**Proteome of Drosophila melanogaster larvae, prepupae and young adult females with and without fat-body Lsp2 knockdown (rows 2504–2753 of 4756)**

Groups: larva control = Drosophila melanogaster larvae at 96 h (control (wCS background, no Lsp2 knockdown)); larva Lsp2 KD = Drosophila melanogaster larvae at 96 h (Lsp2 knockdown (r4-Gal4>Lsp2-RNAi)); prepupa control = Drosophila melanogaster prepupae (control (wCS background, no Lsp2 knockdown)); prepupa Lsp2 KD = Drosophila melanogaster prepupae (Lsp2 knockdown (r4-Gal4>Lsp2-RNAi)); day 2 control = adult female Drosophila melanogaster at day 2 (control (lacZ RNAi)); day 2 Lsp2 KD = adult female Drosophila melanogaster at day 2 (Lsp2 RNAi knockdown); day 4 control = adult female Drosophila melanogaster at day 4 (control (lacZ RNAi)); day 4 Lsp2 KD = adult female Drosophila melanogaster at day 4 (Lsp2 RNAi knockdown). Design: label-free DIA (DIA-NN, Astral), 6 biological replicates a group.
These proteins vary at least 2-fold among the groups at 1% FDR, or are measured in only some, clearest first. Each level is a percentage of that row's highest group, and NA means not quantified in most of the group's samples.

Symbol	Protein	larva control	larva Lsp2 KD	prepupa control	prepupa Lsp2 KD	day 2 control	day 2 Lsp2 KD	day 4 control	day 4 Lsp2 KD
Inx7	Innexin inx7	31	35	12	100	NA	NA	NA	NA
ATPsyngamma	ATP synthase subunit gamma, mitochondrial	81	75	45	42	100	100	90	95
l(3)07882	Nucleolar protein 14 homolog	92	100	47	40	52	47	39	36
mRpL55	Large ribosomal subunit protein mL55	26	NA	75	74	77	75	100	89
asf1	Histone chaperone asf1	NA	NA	100	77	NA	NA	NA	17
Acaa	HL08109p	50	40	82	71	57	65	100	90
PICK1	PRKCA-binding protein	NA	NA	45	23	100	92	89	94
CG5741	Uncharacterized protein, isoform G	61	62	39	41	93	97	96	100
AsnS	Asparagine synthetase [glutamine-hydrolyzing]	46	96	37	100	53	55	37	49
ras	Inosine-5'-monophosphate dehydrogenase	39	44	52	50	77	71	100	89
l(3)76BDm	FI18195p1	60	58	44	50	100	93	92	93
hppy	Mitogen-activated protein kinase kinase kinase kinase	91	85	38	42	97	95	100	97
EMC2A	ER membrane protein complex subunit 2	44	37	66	50	81	99	94	100
l(2)k05911	Lethal (2) k05911	NA	NA	100	83	33	28	28	28
Gtpbp2	Uncharacterized protein, isoform B	30	NA	37	33	44	41	100	94
Dmel\CG11200	Carbonyl reductase, isoform A	36	NA	52	45	82	100	93	86
BcDNA:LD22087	Uncharacterized protein, isoform C	100	66	53	59	31	32	50	48
Pex19	Peroxin-19	85	98	100	83	38	46	42	41
Dsp1	High mobility group protein DSP1	32	NA	52	47	89	91	95	100
dco	Discs overgrown protein kinase	NA	NA	32	29	100	97	85	89
lva	Protein lava lamp	73	71	94	100	49	49	52	52
Ate1	Arginyl-tRNA--protein transferase 1	39	100	31	63	43	46	44	50
Sf3b2	LD45152p	100	96	79	77	41	42	36	37
Jabba	Jabba, isoform E	37	38	58	53	90	100	59	58
Tap42	LD07294p	98	100	49	56	40	40	39	43
mRpL35	Large ribosomal subunit protein bL35m	20	19	62	62	87	100	94	98
NAAT1	Sodium-dependent nutrient amino acid transporter 1	NA	NA	100	74	27	33	41	40
SERCA	Calcium-transporting ATPase sarcoplasmic/endoplasmic reticulum type	60	49	63	52	95	100	98	100
inaE	sn-1-specific diacylglycerol lipase	NA	NA	14	24	100	93	80	77
CG8745	Alanine--glyoxylate aminotransferase 2-like	100	45	98	79	43	40	42	50
Gga	Golgi-localized, gamma-adaptin ear containing, ARF binding protein	100	78	50	54	45	45	44	45
Dmel\CG18493	Serine protease K12H4.7	60	100	NA	8	NA	NA	NA	NA
Dmel\CG7222	LD11371p	NA	NA	95	100	24	30	24	28
Rpn1	26S proteasome non-ATPase regulatory subunit 2	49	47	100	93	52	54	59	61
Cyp12a5	Probable cytochrome P450 12a5, mitochondrial	83	89	99	100	50	46	58	55
Rrp5	rRNA biogenesis protein RRP5	94	100	83	79	52	52	45	43
Letm1	Mitochondrial proton/calcium exchanger protein	91	100	55	62	45	47	58	55
fmt	Fiery mountain, isoform B	93	100	83	77	38	38	42	40
Dmel\CG6484	GH21490p	11	22	48	100	51	41	88	54
CT16557	RH61136p	NA	NA	NA	NA	100	62	20	20
Lnpk	Endoplasmic reticulum junction formation protein lunapark	54	59	100	92	40	48	42	51
Nup37	Nucleoporin Nup37	NA	NA	31	33	100	86	81	84
TH1	Negative elongation factor D	43	39	42	39	96	100	85	89
mRpL46	Large ribosomal subunit protein mL46	84	96	53	42	78	73	100	90
Dmel\CG6195	AT06125p	90	100	48	49	45	45	49	44
Nph	GEO09167p1	39	39	100	79	95	84	81	84
Dmel\CG8298	glycerol kinase	48	47	37	36	91	99	88	100
alpha-Est10	Carboxylic ester hydrolase	100	97	41	41	40	51	60	59
Yod1	Ubiquitin thioesterase Otu1	43	36	90	83	100	95	78	83
Dmel\CG5854	LD23561p	45	52	100	94	43	44	43	45
Nup43	Nucleoporin 43kD	33	NA	100	99	60	54	62	62
DmRH5	RNA helicase	56	53	50	48	39	39	96	100
BG:DS00941.15	Uncharacterized protein	100	63	30	15	NA	NA	NA	NA
Cht5	Chitinase 5	NA	NA	100	85	47	50	30	32
SH3PX1	Sorting nexin	64	56	99	100	42	47	42	47
SmD3	Small nuclear ribonucleoprotein Sm D3	39	31	100	88	97	87	98	100
Npc2h	GEO08227p1	NA	NA	23	NA	44	34	94	100
Wrb	AT11343p	NA	NA	92	100	30	28	35	37
qsm	GH08941p	44	44	55	52	90	100	77	88
Gtpbp1	Dgp-1, isoform A	NA	NA	27	30	100	98	93	77
yellow-f2	L-dopachrome tautomerase yellow-f2	38	32	36	54	100	86	91	74
cact	NF-kappa-B inhibitor cactus	43	42	48	40	87	73	91	100
LPCAT	Lysophosphatidylcholine acyltransferase	100	87	40	44	38	38	56	59
qm	Quemao, isoform A	62	63	42	50	99	98	98	100
GstE5	Glutathione S transferase E5	26	35	66	71	98	100	62	60
CG17486	Asparagine synthetase domain-containing protein CG17486	100	76	59	61	49	52	29	30
Hsp83	Heat shock protein 83	82	92	100	82	60	59	46	46
Klp67A	Kinesin-like protein at 67A, isoform B	98	100	11	NA	NA	NA	NA	NA
GstE7	Glutathione S transferase E7	86	100	31	41	45	41	45	40
PR72	Uncharacterized protein, isoform E	NA	NA	53	34	100	97	75	79
Ndfip	Nedd4 family interacting protein	100	63	66	74	29	24	44	42
Ucp4A	RH64870p	38	40	58	51	74	87	90	100
Cals	Calsyntenin-1	43	42	87	100	56	57	49	55
Dtd	D-aminoacyl-tRNA deacylase	95	100	44	47	25	57	27	30
CD98hc	alpha-glucosidase	54	49	73	66	97	99	96	100
Dmel\CG9578	TIP41-like protein	35	NA	35	42	98	100	81	79
Ugt37C2	UDP-glycosyltransferase family 37 member C2, isoform A	49	100	15	17	NA	NA	NA	NA
Cyp6a2	Cytochrome P450 6a2	100	67	60	43	36	32	59	67
dsh	Segment polarity protein dishevelled	42	37	52	54	100	90	86	89
key	Kenny, isoform B	46	50	84	100	37	37	44	48
Dmel\CG12320	Protein AAR2 homolog	100	84	74	67	45	37	35	31
Dmel\CG43402	MIP12608p	NA	NA	NA	100	12	14	15	24
Ugt49B2	UDP-glucuronosyltransferase	100	100	19	16	NA	NA	NA	NA
BRWD3	BRWD3	100	99	52	70	38	45	39	46
Dmel\CG14515	Reelin domain-containing protein	NA	90	NA	100	24	18	27	21
rb	AP-3 complex subunit beta	77	65	92	100	48	53	44	44
Prx5	Peroxiredoxin-5	51	43	38	47	100	94	97	99
Nup93-1	Nuclear pore complex protein Nup93-1	38	39	97	97	95	89	100	98
Irbp18	GEO08928p1	100	93	65	72	57	51	30	31
Dmel\CG1105	LD44267p	56	45	100	82	48	42	45	44
Hexo2	beta-N-acetylhexosaminidase	36	38	43	43	69	68	88	100
Dmel\CG18641	MIP30168p	NA	NA	40	21	98	100	92	99
mRNA-cap	mRNA-capping enzyme	100	90	72	79	50	50	44	48
Naa15-16	N(Alpha)-acetyltransferase 15/16, isoform A	89	100	91	88	47	50	52	49
MetRS	Methionine--tRNA ligase, cytoplasmic	66	68	99	100	53	61	50	48
sicily	NADH dehydrogenase (ubiquinone) complex I, assembly factor 6 homolog	54	57	43	42	100	98	95	96
Pyroxd1	Pyridine nucleotide-disulfide oxidoreductase domain-containing protein 1	100	97	66	67	55	52	41	36
CG33331	Phosphatidate cytidylyltransferase, mitochondrial	NA	NA	29	48	100	98	79	77
Mmp1	Matrix metalloproteinase 1, isoform E	43	45	88	100	37	39	40	43
eEF5	Eukaryotic translation initiation factor 5A	88	49	42	37	96	100	89	77
Dmel\CG4332	Lipid scramblase CLPTM1L	97	100	81	96	45	43	51	43
Grx5	Glutaredoxin-related protein 5, mitochondrial	NA	NA	32	31	72	75	100	91
shot	Short stop, isoform H	67	80	74	100	51	57	48	51
PpV	Serine/threonine-protein phosphatase 6 catalytic subunit	NA	NA	45	38	100	100	95	92
TfIIEbeta	Transcription initiation factor IIE subunit beta	35	NA	100	90	37	39	48	47
iotaTry	Trypsin iota	78	100	27	19	NA	NA	NA	NA
Cdc42	Cdc42 homolog	34	29	90	79	97	100	86	99
RpL18A	Large ribosomal subunit protein eL20	87	74	100	92	54	51	46	41
ACC	Acetyl-CoA carboxylase, isoform A	66	54	65	100	41	44	53	44
Dmel\CG13670	IP09562p	NA	NA	NA	NA	89	100	27	36
CG8891	Inosine triphosphate pyrophosphatase	90	100	39	44	41	38	39	40
Prx4	thioredoxin-dependent peroxiredoxin	27	NA	94	100	55	59	54	47
CG17338	LD28489p	73	100	43	64	32	39	47	42
Dmel\CG5776	LD25466p	79	90	94	100	43	35	40	37
BcDNA:RE70748	Uncharacterized protein	68	NA	100	92	33	36	31	32
Dmel\CG12811	IP06524p	100	65	84	70	48	49	45	36
Tmlh	Trimethyllysine dioxygenase, mitochondrial	50	36	100	71	47	53	44	39
Dmel\CG6230	FI03653p	100	99	55	54	47	45	47	45
tn	GH06739p	100	90	87	80	57	49	44	43
pod1	Coronin	51	46	92	100	58	55	57	57
TfIIA-S	Transcription initiation factor IIA subunit 2	100	93	73	52	39	36	33	36
Lipt2	Putative lipoyltransferase 2, mitochondrial	93	100	39	42	40	39	48	46
gNacalpha	GH09281p	68	97	100	NA	NA	NA	11	NA
Dmel\CG15423	GEO10314p1	100	64	21	20	NA	NA	NA	NA
Dmel\CG5376	Uncharacterized protein	53	54	100	86	72	73	38	40
Grp170	Hypoxia up-regulated protein 1	66	61	100	88	48	49	47	47
mRpL41	Large ribosomal subunit protein mL41	100	94	61	50	35	40	49	44
Dmel\CG16952	Uncharacterized protein, isoform H	33	74	32	100	43	42	37	39
Hel25E	ATP-dependent RNA helicase WM6	41	40	100	85	79	84	76	79
ND-B17	GM23292p	51	44	68	50	95	96	97	100
Dmel\CG4822	FI05267p	NA	NA	33	34	77	87	92	100
Nhe3	Sodium/hydrogen exchanger	NA	NA	9	53	100	93	96	98
Dmel\CG1677	FI03239p	37	34	88	100	41	37	41	41
Dmel\CG2121	Uncharacterized protein, isoform B	NA	NA	NA	28	100	71	74	73
heph	Hephaestus, isoform W	31	33	100	46	45	43	48	48
Sph242	Phenoloxidase-activating factor 2	81	75	100	88	39	40	42	39
eRF1	Eukaryotic peptide chain release factor subunit 1	88	86	100	92	46	50	43	42
Nepl21	Neprilysin-like 21	45	46	100	84	53	56	87	89
CT10168	GH05102p	62	51	100	97	38	48	37	37
Dmel\CG5849	Aminopeptidase	NA	NA	85	100	39	41	38	29
EMSY	BRCA2-interacting transcriptional repressor EMSY	44	NA	46	34	94	93	89	100
dMEMO	Protein MEMO1	38	28	100	87	81	73	65	64
Dmel\CG14985	FI11682p	100	82	41	39	43	42	33	32
Hsp110	Hsc70Cb, isoform G	43	49	100	87	84	85	72	74
ClpX	Caseinolytic protease chaperone subunit, isoform C	93	100	57	59	44	44	71	71
M6	M6, isoform F	NA	NA	33	21	93	100	100	99
v	Tryptophan 2,3-dioxygenase	43	42	100	74	62	65	47	38
mtSSB	Single-stranded DNA-binding protein, mitochondrial	28	31	100	89	26	35	76	72
meigo	Solute carrier family 35 member B1 homolog	72	66	30	30	86	100	92	88
Pacs	AT03104p	46	50	44	44	99	91	90	100
Cpr50Ca	Cuticular protein 50Ca	NA	NA	89	100	36	30	47	39
Ras85D	Ras-like protein 1	NA	NA	45	37	100	89	84	90
ogre	Innexin inx1	60	52	43	39	82	100	74	72
Dmel\CG1146	GH12037p	NA	NA	33	27	100	81	63	69
Kat60	Katanin p60 ATPase-containing subunit A1	100	79	79	75	41	38	37	42
Mal-B2	alpha-glucosidase	36	36	60	76	38	48	100	84
Pp1-13C	Serine/threonine-protein phosphatase alpha-3 isoform	85	100	35	41	52	51	51	51
RfC4	Replication factor C subunit 2	100	93	63	66	41	40	41	42
UbcE2M	Nedd8-conjugating enzyme UbcE2M	100	87	36	47	50	51	39	40
Sec10	Exocyst complex component 5	NA	NA	40	39	92	100	82	87
Acph-1	Acid phosphatase 1, isoform B	100	81	96	98	39	48	94	94
Srp68	Signal recognition particle subunit SRP68	100	85	81	81	46	51	49	48
GAPsec	TBC1 domain family member 13	45	41	78	100	35	38	34	34
CycH	Cyclin-H	100	82	76	71	27	28	29	30
Dmel\CG9123	FI12409p	NA	NA	100	42	17	16	NA	NA
Akap200	A kinase anchor protein 200, isoform D	78	100	86	84	42	40	48	46
ben	Ubiquitin-conjugating enzyme E2 N	43	43	64	55	79	100	89	93
Snrk	Uncharacterized protein, isoform A	37	48	39	41	86	88	100	89
GCC185	FI04457p	78	72	98	100	50	51	49	51
Miga	Mitoguardin	65	70	35	39	100	99	95	100
Ptp52F	protein-tyrosine-phosphatase	97	100	40	32	NA	NA	NA	NA
CG33154	GEO13458p1	32	42	98	100	51	50	33	37
mRpL32	Large ribosomal subunit protein bL32m	100	73	80	73	38	42	46	41
Nak	non-specific serine/threonine protein kinase	42	NA	69	57	95	95	88	100
Glyp	Glycogen phosphorylase	47	45	100	82	61	64	84	67
Nepl18	Neprilysin-like 18	39	39	39	87	76	47	100	63
pug	C-1-tetrahydrofolate synthase, cytoplasmic	54	47	97	93	61	67	100	72
CG8654-RA	GH28654p	54	95	55	100	44	61	30	38
Mulk	Acylglycerol kinase, mitochondrial	50	55	47	53	75	72	100	97
apt	Regulatory protein zeste	NA	NA	92	100	33	33	30	35
Ca-Ma2d	Ca[2+] channel Muscle-specific alpha2/delta subunit, isoform A	55	56	41	41	98	100	76	83
mRpL48	Mitochondrial ribosomal protein L48, isoform A	100	98	83	59	45	40	52	55
Septin2	Septin-2	34	37	70	59	75	77	92	100
CG15099	Protein DOP1 homolog	39	42	78	100	68	65	71	70
CG7639	SAM50-like protein CG7639	59	63	46	49	97	93	98	100
Rab2	Ras-related protein Rab-2	51	46	68	65	95	100	92	96
Cyp4ac2	Probable cytochrome P450 4ac2	NA	NA	NA	NA	29	53	80	100
Strip	AT25231p	55	33	87	93	96	100	93	92
CG3792	Mannose-P-dolichol utilization defect 1 protein homolog	NA	NA	54	100	28	21	26	25
Sgt	LD24721p	52	46	76	69	99	99	100	94
Dmel\CG11241	Alanine--glyoxylate aminotransferase 2, mitochondrial	50	52	91	100	40	32	62	49
Dmel\CG7182	LD21269p	95	100	60	50	45	38	46	50
BcDNA:RH31685	FI20128p1	100	83	63	57	48	55	38	39
Hacl	2-hydroxyacyl-CoA lyase	47	38	100	78	52	54	45	43
neur	Protein neuralized	NA	NA	26	NA	86	100	79	86
Ubr1	E3 ubiquitin-protein ligase UBR1	51	43	100	81	54	57	70	71
RpL7	Large ribosomal subunit protein uL30	44	37	100	77	65	70	73	67
crq	Protein croquemort	67	52	84	100	33	32	44	47
TotX	Protein Turandot X	NA	NA	NA	NA	20	17	38	100
Cka	Connector of kinase to AP-1, isoform E	43	44	77	78	89	94	89	100
BcDNA:GH08773	FI07620p	NA	NA	NA	NA	72	100	26	35
Dmel\CG13220	GEO09659p1	95	100	38	36	37	40	46	51
fzr	Fizzy-related, isoform A	100	90	33	29	26	28	33	29
Pdss2	Decaprenyl diphosphate synthase subunit 2, isoform A	39	44	59	52	62	57	100	97
psidin	Phagocyte signaling-impaired protein	42	42	100	88	53	56	50	47
beg	Probable malonyl-CoA-acyl carrier protein transacylase, mitochondrial	43	45	56	58	100	100	92	85
Fer2LCH	Ferritin light chain	33	28	47	100	72	60	67	90
Cchl	Holocytochrome c-type synthase	45	45	51	46	59	68	100	96
NKCC	GH09711p	NA	NA	38	33	72	80	96	100
Dmel\CG10973	LD28549p	41	40	94	83	100	100	69	71
CG32486	Zinc finger TRAF-type-containing protein 1 homolog	48	NA	17	19	100	85	57	60
nclb	Periodic tryptophan protein 1 homolog	41	44	61	54	100	93	80	81
Psn	Presenilin homolog	77	98	95	100	36	25	47	54
Dmel\CG17325	GEO09657p1	NA	NA	NA	NA	100	73	27	65
Dmel\CG15784	IP13321p	90	100	19	34	NA	NA	12	NA
MED8	Mediator of RNA polymerase II transcription subunit 8	48	NA	38	30	97	100	96	87
Polr2L	DNA-directed RNA polymerases I, II, and III subunit RPABC5	NA	NA	42	24	100	100	89	92
Dmel\CG1703	ATP-binding cassette sub-family F member 1	91	85	83	100	51	53	48	44
Dmel\CG3548	Regulatory protein zeste	NA	NA	51	47	100	85	94	97
oaf	Out at first protein	NA	NA	89	100	32	48	30	33
Dmel\CG2100	GM13341p	41	41	96	100	34	46	54	52
Dmel\CG9993	Uncharacterized protein	80	100	46	37	NA	NA	NA	NA
Gk2	glycerol kinase	78	76	51	41	56	58	100	85
CG5641	Interleukin enhancer-binding factor 2 homolog	46	50	58	61	100	97	85	91
Rs1	RNA helicase	95	100	73	71	45	49	41	41
Spn	Spinophilin, isoform B	49	47	65	69	80	79	96	100
Rpi	ribose-5-phosphate isomerase	100	96	53	52	39	42	60	49
Rcd-1	CCR4-NOT transcription complex subunit 9	35	38	100	94	49	52	54	51
pr	6-pyruvoyl tetrahydrobiopterin synthase	NA	NA	44	34	78	77	100	91
Dmel\CG32638	FI19011p1	24	NA	28	24	61	42	100	93
IntS9	Integrator complex subunit 9	NA	NA	33	25	100	96	100	95
galla-2	MIP18 family protein galla-2	75	100	54	53	36	35	52	48
Ctu2	Cytoplasmic tRNA 2-thiolation protein 2	100	83	85	96	51	51	41	40
Dmel\CG5731	Alpha-galactosidase	57	56	38	31	95	83	91	100
b	Black, isoform A	NA	NA	100	73	35	37	53	58
Cpr78Ca	Cuticular protein 78Ca	NA	NA	100	78	29	37	20	16
miple1	Midkine and pleiotrophin 1, isoform A	72	NA	24	NA	77	100	74	86
mRpL4	Large ribosomal subunit protein uL4m	44	38	100	92	88	91	99	97
Prp40	LD24714p	72	100	40	38	82	77	83	80
Glys	Glycogen [starch] synthase	47	36	94	100	78	88	92	87
l(1)G0469	GH27568p	NA	NA	100	77	21	21	26	27
Tao	Serine/threonine-protein kinase Tao	67	62	45	49	100	97	87	94
eIF4H1	Eukaryotic translation initiation factor 4H	57	46	56	60	96	87	100	100
Csp	Cysteine string protein, isoform F	82	92	41	39	95	100	92	80
CG17636-RA	MIP19773p	82	100	29	26	NA	NA	NA	NA
MICU1	Calcium uptake protein 1 homolog, mitochondrial	69	67	100	89	36	37	43	44
Oatp33Ea	Solute carrier organic anion transporter family member	100	61	74	69	42	35	42	38
teq	Tequila, isoform G	48	100	26	67	37	20	30	16
Axs	Anoctamin	42	42	56	75	92	93	100	87
Dmel\CG7806	LD42916p	47	44	90	100	70	65	56	56